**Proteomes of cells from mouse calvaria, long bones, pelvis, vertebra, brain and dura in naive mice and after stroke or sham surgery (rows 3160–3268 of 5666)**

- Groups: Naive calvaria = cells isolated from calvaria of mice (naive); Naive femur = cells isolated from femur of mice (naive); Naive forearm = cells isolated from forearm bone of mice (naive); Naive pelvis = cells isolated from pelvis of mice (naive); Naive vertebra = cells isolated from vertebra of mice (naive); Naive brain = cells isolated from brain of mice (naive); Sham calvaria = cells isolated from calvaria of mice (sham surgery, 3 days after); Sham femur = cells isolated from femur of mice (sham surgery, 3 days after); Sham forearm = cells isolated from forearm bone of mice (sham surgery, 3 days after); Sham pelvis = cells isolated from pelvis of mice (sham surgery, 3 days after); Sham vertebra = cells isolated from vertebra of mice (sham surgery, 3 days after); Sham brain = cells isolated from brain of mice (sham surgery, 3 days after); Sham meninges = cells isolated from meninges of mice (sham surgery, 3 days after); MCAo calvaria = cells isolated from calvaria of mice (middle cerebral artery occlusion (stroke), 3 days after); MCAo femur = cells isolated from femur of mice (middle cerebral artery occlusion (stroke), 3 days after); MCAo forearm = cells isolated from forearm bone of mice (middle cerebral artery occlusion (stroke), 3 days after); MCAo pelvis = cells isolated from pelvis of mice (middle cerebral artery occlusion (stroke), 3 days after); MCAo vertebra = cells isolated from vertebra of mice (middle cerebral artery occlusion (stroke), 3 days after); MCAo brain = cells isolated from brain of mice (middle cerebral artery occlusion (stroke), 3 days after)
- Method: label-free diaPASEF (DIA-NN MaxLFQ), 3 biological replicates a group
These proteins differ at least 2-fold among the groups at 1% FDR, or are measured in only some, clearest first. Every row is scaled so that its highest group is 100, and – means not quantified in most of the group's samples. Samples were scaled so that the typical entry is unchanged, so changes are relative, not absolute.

gene	protein name	Naive calvaria	Naive femur	Naive forearm	Naive pelvis	Naive vertebra	Naive brain	Sham calvaria	Sham femur	Sham forearm	Sham pelvis	Sham vertebra	Sham brain	Sham meninges	MCAo calvaria	MCAo femur	MCAo forearm	MCAo pelvis	MCAo vertebra	MCAo brain
Usp11	Ubiquitin carboxyl-terminal hydrolase 11	–	–	–	–	–	100	–	–	32	24	–	59	–	–	–	21	–	–	56
Nudt16l1	Tudor-interacting repair regulator protein	69	60	58	70	55	27	83	40	58	40	52	–	–	98	100	72	94	84	–
Akr1a1	Aldo-keto reductase family 1 member A1	42	44	44	45	51	76	51	48	51	42	41	63	42	46	61	49	49	42	100
Fkbp4	Peptidyl-prolyl cis-trans isomerase FKBP4	88	96	93	90	74	54	87	97	100	81	87	55	55	81	82	85	72	64	43
Nudt16	U8 snoRNA-decapping enzyme	25	60	80	76	65	80	–	74	46	68	34	52	–	–	100	75	85	60	70
Snx7	Sorting nexin-7	–	–	–	–	23	100	–	–	–	20	28	84	–	–	–	–	–	–	90
Psmd5	26S proteasome non-ATPase regulatory subunit 5	73	91	96	90	85	66	62	100	95	92	77	43	40	54	66	76	92	69	48
Aldh1a1	Aldehyde dehydrogenase 1A1	73	94	84	90	76	54	100	88	85	77	71	38	53	74	84	79	82	57	31
Surf1	Surfeit locus protein 1	56	56	52	50	74	56	51	35	34	42	51	–	74	–	100	51	51	80	35
Efr3b	Protein EFR3 homolog B	–	–	–	–	–	100	–	–	–	–	51	63	–	–	–	–	–	35	53
Cspg4	Chondroitin sulfate proteoglycan 4	–	–	–	–	39	51	51	–	–	–	32	62	71	100	–	13	–	40	58
Yod1	Ubiquitin thioesterase OTU1	–	71	100	96	82	38	–	43	43	44	32	–	–	–	–	36	49	46	20
Tuba1a	Tubulin alpha-1A chain	47	68	56	61	69	67	22	67	57	69	44	62	38	56	14	42	34	43	100
Ddi2	Protein DDI1 homolog 2	54	92	76	73	52	37	54	100	89	78	61	38	–	57	76	68	61	45	46
Ampd2	AMP deaminase 2	72	67	68	77	65	100	76	91	86	83	68	87	26	62	88	83	84	81	98
Pam	Peptidyl-glycine alpha-amidating monooxygenase	–	–	–	–	30	83	–	20	16	30	24	91	–	–	–	–	–	40	100
Denr	Density-regulated protein	30	38	37	45	27	48	34	61	51	37	38	97	–	39	37	48	42	45	100
Huwe1	E3 ubiquitin-protein ligase HUWE1	31	29	28	27	25	33	100	26	27	23	20	26	71	49	32	27	30	26	35
Adh1	Alcohol dehydrogenase 1	–	–	–	35	87	–	–	–	34	51	95	–	–	–	–	25	26	100	–
Tbl1xr1	F-box-like/WD repeat-containing protein TBL1XR1	84	51	58	49	45	33	100	66	76	59	65	–	100	69	92	49	45	44	–
Tmem131l	Transmembrane protein 131-like	–	–	–	–	43	–	–	–	–	–	29	–	–	–	–	22	–	100	–
Thoc5	THO complex subunit 5 homolog	–	21	26	23	17	24	–	26	27	24	19	100	–	–	24	27	23	21	–
Kdm5a	Lysine-specific demethylase 5A	–	40	38	35	58	–	–	45	42	45	39	–	–	–	100	39	41	48	–
Edem2	ER degradation-enhancing alpha-mannosidase-like protein 2	–	–	–	–	–	–	–	–	–	–	–	–	–	100	10	–	–	–	–
Nlgn4l	Neuroligin 4-like	–	–	–	–	100	23	–	–	–	–	–	21	–	–	–	–	–	–	31
Cept1	Choline/ethanolaminephosphotransferase 1	40	18	30	23	41	42	63	62	69	66	90	58	100	–	36	24	30	57	22
Card11	Caspase recruitment domain-containing protein 11	–	53	48	52	–	–	–	41	100	55	32	–	–	–	41	54	60	–	18
Ddx43	RNA helicase	–	52	60	59	50	23	–	62	70	50	37	–	–	–	100	85	84	52	–
Ppm1e	Protein phosphatase 1E	14	–	–	–	–	54	–	–	–	–	–	57	–	–	–	–	–	–	100
Dzip1	Cilium assembly protein DZIP1	67	52	56	45	62	29	–	72	100	92	92	–	–	–	68	48	–	–	–
Trio	Triple functional domain protein	–	–	–	–	–	100	–	–	–	34	30	93	–	–	–	–	28	–	68
Bltp3b	Bridge-like lipid transfer protein family member 3B	–	49	50	18	–	75	–	48	83	60	66	90	–	–	–	55	43	–	100
Uvrag	UV radiation resistance-associated protein	40	51	56	44	43	22	98	29	76	72	100	30	13	–	27	83	54	36	37
Nampt	Nicotinamide phosphoribosyltransferase	66	83	100	82	83	44	77	88	90	96	82	45	90	71	77	79	85	78	58
Cryl1	Lambda-crystallin homolog	55	52	54	46	52	83	52	40	44	37	30	54	100	42	55	40	45	41	54
Coq7	NADPH-dependent 3-demethoxyubiquinone 3-hydroxylase, mitochondrial	–	31	33	37	99	64	–	28	42	56	84	64	–	–	45	39	46	100	94
Mix23	Protein MIX23	33	49	34	38	47	56	38	38	56	52	49	43	26	38	24	45	39	32	100
QNG1	Queuosine 5'-phosphate N-glycosylase/hydrolase	51	68	62	71	68	38	45	68	63	67	53	24	43	62	100	72	74	64	40
Ear2	Eosinophil cationic protein 2	43	31	39	38	37	–	98	84	63	85	87	–	–	64	64	73	100	92	–
Shank3	SH3 and multiple ankyrin repeat domains protein 3	–	–	–	–	–	62	–	–	–	–	18	100	–	–	–	–	–	–	100
Gipc1	PDZ domain-containing protein GIPC1	–	36	30	33	25	65	47	35	34	30	27	75	–	–	59	49	51	66	100
Cyth4	Cytohesin-4	38	41	44	41	34	30	23	48	39	34	32	33	–	35	33	32	40	34	100
Dync2i1	Cytoplasmic dynein 2 intermediate chain 1	–	–	–	–	–	100	–	19	–	–	–	–	–	–	–	–	–	–	60
Gns	N-acetylglucosamine-6-sulfatase	67	98	82	80	85	36	85	91	82	98	80	42	100	87	75	84	70	76	50
Grk6	G protein-coupled receptor kinase 6	35	61	55	54	55	58	62	80	100	88	69	44	–	61	92	64	75	57	32
Tmem163	Transmembrane protein 163	–	33	–	–	27	72	–	–	–	–	25	100	–	–	–	–	–	22	50
Akr1e2	1,5-anhydro-D-fructose reductase	32	35	43	36	36	100	76	41	59	44	39	65	72	24	80	23	34	33	61
Fgd1	FYVE, RhoGEF and PH domain-containing protein 1	100	43	55	62	52	–	–	28	35	34	21	–	–	–	–	33	–	–	–
Golm1	Golgi membrane protein 1	62	84	54	63	50	–	94	67	58	63	52	–	–	44	100	57	51	34	24
Sfmbt1	Scm-like with four MBT domains protein 1	–	–	–	17	–	–	–	15	26	–	–	–	–	–	100	–	–	–	20
Ctsh	Pro-cathepsin H	45	56	65	64	65	–	48	84	77	91	81	–	42	61	86	100	88	71	–
Fhl2	Four and a half LIM domains protein 2	–	–	–	–	–	44	–	–	–	–	21	75	100	–	–	29	–	–	83
Tln2	Talin-2	29	23	21	21	35	83	–	52	23	42	32	96	–	89	–	40	58	44	100
Nckap1l	Nck-associated protein 1-like	83	47	53	52	48	–	100	57	46	46	52	15	–	68	63	55	54	62	–
Ces1d	Carboxylesterase 1D	–	–	31	44	83	–	–	–	–	40	100	–	–	–	–	–	22	42	–
Tubgcp6	Gamma-tubulin complex component 6	–	–	–	–	–	–	–	–	–	–	–	–	–	100	–	–	15	–	–
Mrto4	mRNA turnover protein 4 homolog	97	74	81	82	65	20	68	83	77	84	65	–	59	68	72	77	100	83	33
Hrg	Histidine-rich glycoprotein	–	–	–	40	47	–	43	21	31	36	50	–	–	54	34	32	41	100	–
Gcat	2-amino-3-ketobutyrate coenzyme A ligase, mitochondrial	–	12	14	–	33	67	–	–	–	62	22	53	100	–	–	18	12	29	62
Nudcd3	NudC domain-containing protein 3	43	42	36	40	38	31	91	27	66	65	100	98	12	–	25	46	45	33	48
Slc8a2	Sodium/calcium exchanger 2	–	–	–	–	–	80	–	–	–	33	13	100	–	–	–	–	–	–	84
Obscn	Obscurin	–	–	20	16	54	–	51	–	20	18	53	–	–	–	–	30	15	100	–
Hbb-y	Hemoglobin subunit epsilon-Y2	19	40	45	36	24	–	100	58	97	61	52	–	71	85	31	70	28	19	–
Kif5c	Kinesin heavy chain isoform 5C	47	–	58	95	31	13	60	81	90	53	67	22	16	100	39	13	45	83	20
Ola1	Obg-like ATPase 1	47	58	59	58	59	93	51	63	65	59	63	90	37	56	96	74	73	63	100
Erlin2	Erlin-2	69	42	42	43	46	83	70	49	35	44	48	74	100	57	–	48	46	49	67
Ifit3	Interferon-induced protein with tetratricopeptide repeats 3	–	17	16	18	12	14	–	55	21	19	16	100	–	25	–	20	18	–	38
Syt2	Synaptotagmin-2	–	–	–	–	–	85	–	–	13	–	13	100	–	–	–	–	–	–	94
Amfr	E3 ubiquitin-protein ligase AMFR	16	36	34	33	28	27	–	43	46	46	42	21	–	–	100	22	34	29	19
Otud4	OTU domain-containing protein 4	53	100	89	87	77	33	–	92	90	81	61	–	–	–	82	72	74	53	32
Ezr	Ezrin	70	100	86	91	70	41	69	88	84	82	77	55	36	79	48	98	87	71	63
Nup54	Nuclear pore complex protein Nup54	70	69	66	68	64	34	91	65	63	67	53	43	100	60	63	76	80	56	36
Ntmt1	N-terminal Xaa-Pro-Lys N-methyltransferase 1	16	27	29	26	24	29	–	31	32	33	24	32	–	–	100	24	26	19	31
Lcp2	Lymphocyte cytosolic protein 2	53	70	68	68	60	–	51	93	80	70	44	–	–	51	100	58	55	55	–
Ube2c	Ubiquitin-conjugating enzyme E2 C	41	100	76	88	62	–	30	74	62	65	54	–	–	38	37	70	65	49	–
Psma4	Proteasome subunit alpha type-4	100	58	71	66	62	64	58	51	36	36	35	33	31	71	35	56	55	56	43
Ccdc88b	Coiled-coil domain-containing protein 88B	60	100	83	92	73	–	64	99	99	97	76	–	–	52	63	88	81	60	–
Nt5e	5'-nucleotidase	26	15	19	20	39	30	–	–	18	28	51	19	100	–	48	–	–	27	36
Coro2a	Coronin-2A	–	–	20	–	19	100	–	15	21	22	19	71	–	22	42	19	23	35	63
Hscb	Iron-sulfur cluster co-chaperone protein HscB	–	40	34	43	63	58	–	44	36	37	51	61	100	–	27	40	35	37	85
Ramac	RNA guanine-N7 methyltransferase activating subunit	34	58	34	50	33	–	36	55	52	51	49	–	–	–	100	45	28	32	18
Scrg1	Scrapie-responsive protein 1	43	–	–	–	–	–	100	–	–	–	–	–	89	54	–	–	–	19	55
S100a8	Protein S100-A8	34	69	72	42	68	–	19	59	39	35	45	–	32	40	23	97	100	50	–
Entpd3	Ectonucleoside triphosphate diphosphohydrolase 3	–	–	–	–	38	37	100	–	–	–	–	29	53	–	–	19	–	38	48
Adss2	Adenylosuccinate synthetase isozyme 2	100	84	99	82	75	89	73	91	97	97	84	98	33	85	78	96	89	71	66
Naa20	N-alpha-acetyltransferase 20	32	37	37	18	27	–	–	27	27	27	24	–	–	32	100	29	45	29	26
Dhrs7	Dehydrogenase/reductase SDR family member 7	89	46	55	59	64	50	100	67	72	70	80	49	91	89	72	59	66	83	44
Nucb1	Nucleobindin-1	59	90	78	81	72	26	60	100	89	97	79	44	63	65	27	92	73	55	57
Gpr179	G-protein coupled receptor 179	–	–	–	–	32	87	–	19	–	–	–	80	–	–	–	30	27	26	100
Cmip	C-Maf-inducing protein	29	30	31	37	34	100	33	36	38	32	29	32	–	29	–	33	45	33	77
Sdhaf4	Succinate dehydrogenase assembly factor 4, mitochondrial	–	32	28	32	41	31	–	35	33	33	41	100	38	–	–	25	26	21	69
Nfix	Nuclear factor 1 X-type	57	–	–	13	16	20	–	16	13	34	20	22	100	–	–	–	–	–	23
Ago2	Protein argonaute-2	72	49	63	58	63	42	97	36	59	47	54	42	100	83	59	46	55	93	15
St7l	Suppressor of tumorigenicity 7 protein-like	–	–	–	–	–	–	–	62	–	100	–	15	29	–	–	50	–	–	–
Eny2	Transcription and mRNA export factor ENY2	34	100	75	86	64	27	28	80	75	75	56	42	32	34	43	77	66	48	67
Gnpda1	Glucosamine-6-phosphate deaminase 1	100	65	77	76	65	81	71	57	60	49	33	44	62	76	–	49	50	45	34
Hsd17b10	3-hydroxyacyl-CoA dehydrogenase type-2	44	43	55	59	100	99	56	57	47	52	92	94	100	51	49	47	58	73	78
Elf4	ETS-related transcription factor Elf-4	–	41	38	34	23	–	–	61	100	61	43	–	–	–	–	23	26	20	–
Wdr1	WD repeat-containing protein 1	92	63	78	74	78	100	89	72	62	68	80	66	36	93	66	95	97	85	72
Sugt1	Protein SGT1 homolog	55	55	60	56	57	72	58	63	66	59	64	76	27	66	39	64	63	54	100
Actr2	Actin-related protein 2	81	57	73	62	56	87	100	91	92	80	87	56	32	90	71	69	82	93	69
Mprip	Myosin phosphatase Rho-interacting protein	–	36	37	47	35	68	–	24	31	26	27	62	96	–	100	34	35	23	71
Sympk	Symplekin	69	81	67	70	67	24	63	66	64	71	63	32	69	53	100	81	86	66	–
Rdh12	Retinol dehydrogenase 12	63	60	44	37	38	100	59	62	75	94	74	–	–	–	85	54	66	82	22
Bud31	Protein BUD31 homolog	100	77	85	84	78	23	86	74	70	72	67	28	62	55	43	86	82	68	22
Clip1	CAP-Gly domain-containing linker protein 1	33	48	36	41	39	46	35	47	45	44	41	65	20	33	41	41	36	36	100
Mre11	Double-strand break repair protein MRE11	81	85	84	84	69	–	–	100	78	92	63	–	–	–	76	74	76	42	–
Triap1	TP53-regulated inhibitor of apoptosis 1	–	32	32	43	26	48	–	39	51	44	38	100	–	–	–	33	44	45	100
Jam3	Junctional adhesion molecule C	–	–	–	–	22	41	–	–	–	–	30	81	50	–	–	–	–	19	100